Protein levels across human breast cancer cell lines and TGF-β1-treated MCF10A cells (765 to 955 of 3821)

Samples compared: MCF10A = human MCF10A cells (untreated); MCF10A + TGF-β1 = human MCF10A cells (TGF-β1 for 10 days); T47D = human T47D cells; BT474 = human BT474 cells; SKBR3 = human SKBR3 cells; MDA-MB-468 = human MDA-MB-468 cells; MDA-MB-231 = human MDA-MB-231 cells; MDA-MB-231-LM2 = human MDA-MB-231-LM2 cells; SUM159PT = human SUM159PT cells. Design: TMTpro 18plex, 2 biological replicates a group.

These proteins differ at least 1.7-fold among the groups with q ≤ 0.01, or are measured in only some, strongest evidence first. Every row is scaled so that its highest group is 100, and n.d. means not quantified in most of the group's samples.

Gene name,Protein,MCF10A,MCF10A + TGF-β1,T47D,BT474,SKBR3,MDA-MB-468,MDA-MB-231,MDA-MB-231-LM2,SUM159PT
GNA11,Guanine nucleotide-binding protein subunit alpha-11,84,85,27,84,87,71,70,100,85
PYGB,"Glycogen phosphorylase, brain form",100,60,28,40,30,28,29,40,30
IVL,Involucrin,35,98,48,27,100,48,31,34,31
HLA-C,"HLA class I histocompatibility antigen, C alpha chain",27,27,21,29,22,30,66,71,100
GMDS,"GDP-mannose 4,6 dehydratase",33,28,34,100,31,64,38,39,36
SHANK2,SH3 and multiple ankyrin repeat domains protein 2,30,32,80,100,53,64,33,34,29
SPATS2L,SPATS2-like protein,86,100,30,36,31,63,95,99,63
LIMS1,LIM and senescent cell antigen-like-containing domain protein 1,48,100,27,41,51,44,43,45,88
PDCD6,Programmed cell death protein 6,33,34,69,100,62,54,28,30,49
CFL2,Cofilin-2,42,60,45,28,38,34,78,78,100
NT5E,5'-nucleotidase,31,64,24,26,25,43,77,100,34
DCTD,Deoxycytidylate deaminase,60,80,38,25,28,28,83,100,63
FMNL1,Formin-like protein 1,40,50,28,34,33,32,98,100,62
CTSZ,Cathepsin Z,46,100,25,20,50,17,22,21,61
KRT18,"Keratin, type I cytoskeletal 18",35,34,100,49,93,68,30,34,32
MICALL2,MICAL-like protein 2,30,52,33,86,68,76,31,30,100
MLLT6,Protein AF-17,31,25,28,100,29,27,25,25,26
HSPB1,Heat shock protein beta-1,40,40,87,41,100,66,26,28,46
TIMM50,Mitochondrial import inner membrane translocase subunit TIM50,35,28,100,33,48,31,35,22,31
RIPOR1,Rho family-interacting cell polarization regulator 1,48,83,40,36,30,26,100,60,57
VAT1,Synaptic vesicle membrane protein VAT-1 homolog,38,100,36,23,32,43,59,61,77
ZFP36L2,mRNA decay activator protein ZFP36L2,67,100,21,34,34,36,33,33,38
PGM2L1,"Glucose 1,6-bisphosphate synthase",38,99,27,78,47,100,46,43,62
IMPDH1,Inosine-5'-monophosphate dehydrogenase 1,61,52,30,37,100,27,27,29,34
NUSAP1,Nucleolar and spindle-associated protein 1,44,39,64,28,71,82,95,100,47
CDCA8,Borealin,35,26,53,44,40,100,99,85,36
SPTBN1,"Spectrin beta chain, non-erythrocytic 1",56,76,27,41,43,47,100,74,63
DNMT1,DNA (cytosine-5)-methyltransferase 1,36,29,38,54,34,80,100,77,46
SLC25A1,"Tricarboxylate transport protein, mitochondrial",54,55,65,100,77,53,27,28,47
ACADVL,"Very long-chain specific acyl-CoA dehydrogenase, mitochondrial",56,72,51,66,100,50,36,28,38
SAMD9,Sterile alpha motif domain-containing protein 9,90,100,34,30,33,45,73,61,84
F11R,Junctional adhesion molecule A,88,41,100,61,50,70,24,22,22
CD47,Leukocyte surface antigen CD47,37,45,61,24,47,61,57,54,100
MYO18A,Unconventional myosin-XVIIIa,45,36,28,48,100,58,35,29,55
ALCAM,CD166 antigen,48,38,100,85,35,72,73,70,28
IGF2BP2,Insulin-like growth factor 2 mRNA-binding protein 2,92,100,31,35,32,49,95,98,77
KHDRBS3,"KH domain-containing, RNA-binding, signal transduction-associated protein 3",30,33,24,89,19,25,100,84,37
ESRP2,Epithelial splicing regulatory protein 2,41,28,99,100,89,54,27,29,24
GGPS1,Geranylgeranyl pyrophosphate synthase,47,70,72,100,43,60,30,29,30
CRELD1,Protein disulfide isomerase CRELD1,31,67,95,37,33,28,38,79,100
NME3,Nucleoside diphosphate kinase 3,51,55,100,93,86,46,29,37,60
BLVRB,Flavin reductase (NADPH),30,33,100,94,65,53,30,36,46
KIF11,Kinesin-like protein KIF11,40,30,60,45,34,63,100,96,35
ANXA2,Annexin A2,73,100,33,29,29,42,49,51,55
MAP4,Microtubule-associated protein 4,57,80,29,37,35,35,57,70,100
MMUT,"Methylmalonyl-CoA mutase, mitochondrial",42,51,34,100,45,80,28,36,46
DBN1,Drebrin,44,100,27,63,38,39,48,45,63
SHTN1,Shootin-1,42,45,81,62,100,51,33,34,29
STMN1,Stathmin,35,34,39,39,28,100,63,61,43
GNA12,Guanine nucleotide-binding protein subunit alpha-12,55,70,23,96,99,60,66,72,100
SCCPDH,Saccharopine dehydrogenase-like oxidoreductase,53,74,58,100,27,54,80,83,77
AKR1C1,Aldo-keto reductase family 1 member C1,25,24,23,18,22,22,23,25,100
ACYP2,Acylphosphatase-2,41,56,26,50,41,92,100,54,38
CBR1,Carbonyl reductase [NADPH] 1,78,79,86,28,94,62,48,58,100
DAPK3,Death-associated protein kinase 3,51,100,30,33,40,73,87,57,89
ARF5,ADP-ribosylation factor 5,41,38,59,100,97,55,29,32,50
RIC8A,Chaperone Ric-8A,57,84,29,39,61,61,94,100,62
PHLDB1,Pleckstrin homology-like domain family B member 1,26,100,48,20,40,29,24,34,64
LANCL1,Glutathione S-transferase LANCL1,29,30,30,29,100,24,22,33,32
SVIL,Supervillin,83,97,40,68,29,77,65,100,100
MYH10,Myosin-10,84,100,53,45,29,65,72,31,45
CGN,Cingulin,26,29,100,27,47,76,25,27,22
SDR16C5,Epidermal retinol dehydrogenase 2,47,51,44,100,26,31,29,31,30
MAN1A1,"Mannosyl-oligosaccharide 1,2-alpha-mannosidase IA",31,46,100,31,33,49,27,31,32
PHLDB2,Pleckstrin homology-like domain family B member 2,50,70,27,31,31,46,70,70,100
STAT6,Signal transducer and activator of transcription 6,80,90,70,26,48,38,50,82,100
RHOT1,Mitochondrial Rho GTPase 1,44,43,100,91,45,49,32,29,49
PPP1R18,Phostensin,52,96,31,33,33,54,81,93,100
SOWAHC,Ankyrin repeat domain-containing protein SOWAHC,79,100,26,54,25,82,59,52,39
MGST3,"Glutathione S-transferase 3, mitochondrial",61,89,63,100,81,48,31,29,54
BZW1,eIF5-mimic protein 2,82,82,40,78,29,100,88,81,73
MICAL2,[F-actin]-monooxygenase MICAL2,40,68,31,32,52,36,86,100,79
MANF,Mesencephalic astrocyte-derived neurotrophic factor,59,100,44,29,31,44,52,70,98
TNS3,Tensin-3,45,54,45,28,33,51,60,41,100
MINK1,Misshapen-like kinase 1,95,100,22,52,47,35,50,52,48
DIAPH3,Protein diaphanous homolog 3,41,40,34,29,40,43,100,80,36
GHDC,GH3 domain-containing protein,36,44,100,25,93,46,68,77,40
RDH13,Retinol dehydrogenase 13,47,27,50,54,100,36,27,28,35
SEC16A,Protein transport protein Sec16A,31,45,56,100,38,37,29,32,33
SLC25A13,"Electrogenic aspartate/glutamate antiporter SLC25A13, mitochondrial",47,38,61,68,100,35,33,29,39
NXN,Nucleoredoxin,81,61,36,30,29,37,54,100,72
DNAJC3,DnaJ homolog subfamily C member 3,51,100,53,28,74,52,45,38,57
LRR1,Leucine-rich repeat protein 1,34,27,51,32,34,40,100,87,32
SLC25A10,Mitochondrial dicarboxylate carrier,36,30,64,92,100,40,31,34,43
MLPH,Melanophilin,27,43,40,100,38,50,31,41,25
RHPN2,Rhophilin-2,33,31,37,74,100,77,38,42,31
GLIPR1,Glioma pathogenesis-related protein 1,51,83,30,31,27,27,100,94,84
KANK1,KN motif and ankyrin repeat domain-containing protein 1,100,98,35,28,43,51,30,38,46
AFAP1,Actin filament-associated protein 1,73,89,27,35,30,47,100,78,57
AKR1A1,Aldo-keto reductase family 1 member A1,38,48,48,64,100,34,35,29,42
FDX1,"Adrenodoxin, mitochondrial",100,59,39,33,47,67,26,35,25
TPCN1,Two pore channel protein 1,53,61,29,41,44,30,50,62,100
CSRP1,Cysteine and glycine-rich protein 1,58,100,23,35,75,35,31,38,72
SCD,Stearoyl-CoA desaturase,60,49,62,53,51,100,25,26,69
ITCH,E3 ubiquitin-protein ligase Itchy homolog,46,48,32,100,29,29,40,41,33
NOL3,Nucleolar protein 3,27,40,100,97,34,46,28,33,41
PLEC,Plectin,72,100,31,32,37,32,66,67,54
AFG3L2,Mitochondrial inner membrane m-AAA protease component AFG3L2,45,34,34,100,54,64,37,29,38
PPT1,Palmitoyl-protein thioesterase 1,31,28,98,35,95,100,31,30,58
DUS3L,tRNA-dihydrouridine(47) synthase [NAD(P)(+)]-like,100,56,47,26,35,50,49,80,41
PFKM,"ATP-dependent 6-phosphofructokinase, muscle type",100,65,72,39,96,30,54,48,72
SDF4,45 kDa calcium-binding protein,37,60,31,45,44,100,34,36,90
PALS2,Protein PALS2,69,63,48,28,100,58,89,84,56
RAB38,Ras-related protein Rab-38,100,51,55,38,36,49,77,44,29
BDH2,Dehydrogenase/reductase SDR family member 6,38,61,35,100,33,30,56,71,80
PRAF2,PRA1 family protein 2,30,95,71,49,50,47,28,43,100
NF1,Neurofibromin,59,53,82,64,57,73,30,32,100
RNPEP,Aminopeptidase B,100,85,60,63,84,44,33,30,47
FDPS,Farnesyl pyrophosphate synthase,97,100,31,39,34,47,33,38,35
COMTD1,Catechol O-methyltransferase domain-containing protein 1,45,34,85,59,100,38,28,34,32
SNX9,Sorting nexin-9,61,80,28,66,41,58,55,58,100
TUT4,Terminal uridylyltransferase 4,84,100,29,25,40,51,47,40,42
GLUL,Glutamine synthetase,70,29,32,20,100,49,19,15,45
CHML,Rab proteins geranylgeranyltransferase component A 2,57,48,38,26,41,50,100,77,31
DYNC1LI1,Cytoplasmic dynein 1 light intermediate chain 1,70,68,71,29,91,73,86,100,64
INPPL1,"Phosphatidylinositol 3,4,5-trisphosphate 5-phosphatase 2",28,44,67,100,54,42,47,46,57
IVNS1ABP,Influenza virus NS1A-binding protein,44,100,35,24,37,47,37,46,33
DHRS11,Dehydrogenase/reductase SDR family member 11,24,25,100,85,64,44,51,34,30
NCEH1,Neutral cholesterol ester hydrolase 1,31,52,34,35,64,46,100,98,34
NAGLU,Alpha-N-acetylglucosaminidase,33,35,100,55,29,36,33,32,50
TSPAN15,Tetraspanin-15,32,29,59,97,100,94,51,46,62
GALNT7,N-acetylgalactosaminyltransferase 7,31,36,29,100,49,51,35,44,50
GOLGA5,Golgin subfamily A member 5,41,72,61,100,29,44,34,40,41
IFIT5,Interferon-induced protein with tetratricopeptide repeats 5,83,67,29,32,45,59,100,98,83
UBE2E1,Ubiquitin-conjugating enzyme E2 E1,58,28,59,35,60,36,87,100,42
HEBP1,Heme-binding protein 1,40,55,29,100,52,63,70,89,81
SHMT1,"Serine hydroxymethyltransferase, cytosolic",41,32,100,38,62,38,35,39,30
FERMT2,Fermitin family homolog 2,42,85,46,30,45,58,100,83,82
CHST14,Carbohydrate sulfotransferase 14,51,62,73,27,51,55,71,71,100
FAH,Fumarylacetoacetase,52,43,100,30,71,53,39,55,85
LRRC20,Leucine-rich repeat-containing protein 20,36,41,36,53,28,49,80,100,33
THEM6,Protein THEM6,44,30,60,100,78,47,40,40,33
PLCB4,"1-phosphatidylinositol 4,5-bisphosphate phosphodiesterase beta-4",45,89,83,100,84,47,49,32,33
BIRC5,Baculoviral IAP repeat-containing protein 5,39,29,56,43,39,100,83,93,39
ILK,Scaffold protein ILK,49,100,30,40,53,42,64,63,90
ASAH1,Acid ceramidase,28,43,57,100,53,71,34,32,33
CLTA,Clathrin light chain A,29,61,94,64,42,62,97,98,100
SFXN3,Sideroflexin-3,49,88,32,40,53,27,70,100,88
L2HGDH,"L-2-hydroxyglutarate dehydrogenase, mitochondrial",46,26,63,100,47,36,26,28,27
DIMT1,Dimethyladenosine transferase,64,47,41,29,53,49,100,65,59
ATPAF1,ATP synthase mitochondrial F1 complex assembly factor 1,67,30,94,48,100,61,31,35,53
FAM241B,Protein FAM241B,25,28,46,47,45,100,30,36,22
PDK3,"[Pyruvate dehydrogenase (acetyl-transferring)] kinase isozyme 3, mitochondrial",35,34,32,100,30,55,32,34,36
ARL3,ADP-ribosylation factor-like protein 3,46,66,100,36,30,66,58,66,65
SETD3,Actin-histidine N-methyltransferase,85,100,69,57,29,60,49,56,75
RAB32,Ras-related protein Rab-32,77,89,45,29,41,30,74,72,100
SLFN5,Schlafen family member 5,54,79,46,100,31,37,46,46,82
CUL4B,Cullin-4B,53,100,43,27,40,46,47,56,46
FLNA,Filamin-A,55,100,34,41,33,93,88,97,94
PARVA,Alpha-parvin,47,100,30,38,53,45,67,70,78
RAB27B,Ras-related protein Rab-27B,38,38,39,100,38,57,28,28,29
YKT6,Synaptobrevin homolog YKT6,36,60,100,77,76,95,40,32,44
DST,Dystonin,62,56,32,34,35,47,77,100,83
KNSTRN,Small kinetochore-associated protein,38,26,59,36,53,41,65,100,28
ATP6V0A4,V-type proton ATPase 116 kDa subunit a 4,44,100,24,94,83,52,34,39,32
ABHD12,Lysophosphatidylserine lipase ABHD12,38,40,52,67,100,51,25,31,38
UNC93B1,Protein unc-93 homolog B1,90,27,27,34,100,42,26,23,35
VRK1,Serine/threonine-protein kinase VRK1,48,31,51,31,39,44,100,73,49
RTL8C,Retrotransposon Gag-like protein 8C,54,76,47,41,30,84,49,57,100
CES2,Cocaine esterase,85,100,47,83,31,56,42,41,44
MYOF,Myoferlin,62,56,71,33,32,79,100,96,81
CKAP2,Cytoskeleton-associated protein 2,37,28,36,39,32,54,100,90,32
NEDD4L,E3 ubiquitin-protein ligase NEDD4-like,61,45,62,85,28,44,100,57,38
C6orf132,Uncharacterized protein C6orf132,46,41,72,92,60,100,33,35,28
CPT1A,"Carnitine O-palmitoyltransferase 1, liver isoform",39,35,56,100,63,54,36,34,31
PCYT1A,Choline-phosphate cytidylyltransferase A,47,54,100,56,58,29,59,56,60
NDRG1,Protein NDRG1,39,53,30,47,100,31,32,48,36
KMO,Kynurenine 3-monooxygenase,33,34,100,86,43,61,29,34,31
CTNNB1,Catenin beta-1,92,77,97,100,31,80,50,55,75
RTN1,Reticulon-1,26,35,20,24,29,21,27,29,100
PAPSS2,Bifunctional 3'-phosphoadenosine 5'-phosphosulfate synthase 2,22,42,30,27,36,62,57,100,23
CRYBG1,Beta/gamma crystallin domain-containing protein 1,70,36,41,44,45,100,31,35,41
PAK1,Serine/threonine-protein kinase PAK 1,52,70,100,54,25,52,41,56,93
SLC25A19,Mitochondrial thiamine pyrophosphate carrier,50,30,69,46,100,63,48,39,37
CD276,CD276 antigen,57,66,33,48,26,43,39,42,100
TPX2,Targeting protein for Xklp2,44,32,51,38,37,60,88,100,32
NME7,Nucleoside diphosphate kinase homolog 7,59,100,52,32,37,34,94,98,49
ARL8B,ADP-ribosylation factor-like protein 8B,39,71,75,40,100,27,43,70,44
MYO1E,Unconventional myosin-Ie,86,100,36,33,32,55,40,39,40
NAGA,Alpha-N-acetylgalactosaminidase,36,42,81,100,55,48,26,34,52
NAP1L1,Nucleosome assembly protein 1-like 1,42,39,47,31,38,33,100,69,47
TACC3,Transforming acidic coiled-coil-containing protein 3,41,30,69,46,37,70,100,86,37
MPI,Mannose-6-phosphate isomerase,34,33,100,71,59,31,33,58,49
ASAP1,"Arf-GAP with SH3 domain, ANK repeat and PH domain-containing protein 1",46,88,32,40,42,36,100,68,48
MINPP1,Multiple inositol polyphosphate phosphatase 1,47,100,52,39,32,80,76,92,92
USO1,General vesicular transport factor p115,35,57,32,100,38,31,36,35,42
OSBPL3,Oxysterol-binding protein-related protein 3,60,71,41,30,62,56,100,80,57
BCAR1,Breast cancer anti-estrogen resistance protein 1,31,38,45,43,37,48,68,100,58
ECI1,"Enoyl-CoA delta isomerase 1, mitochondrial",46,38,34,54,100,52,30,34,39
LGALS8,Galectin-8,62,100,44,87,59,32,93,78,51
MET,Hepatocyte growth factor receptor,100,75,30,31,37,62,71,56,92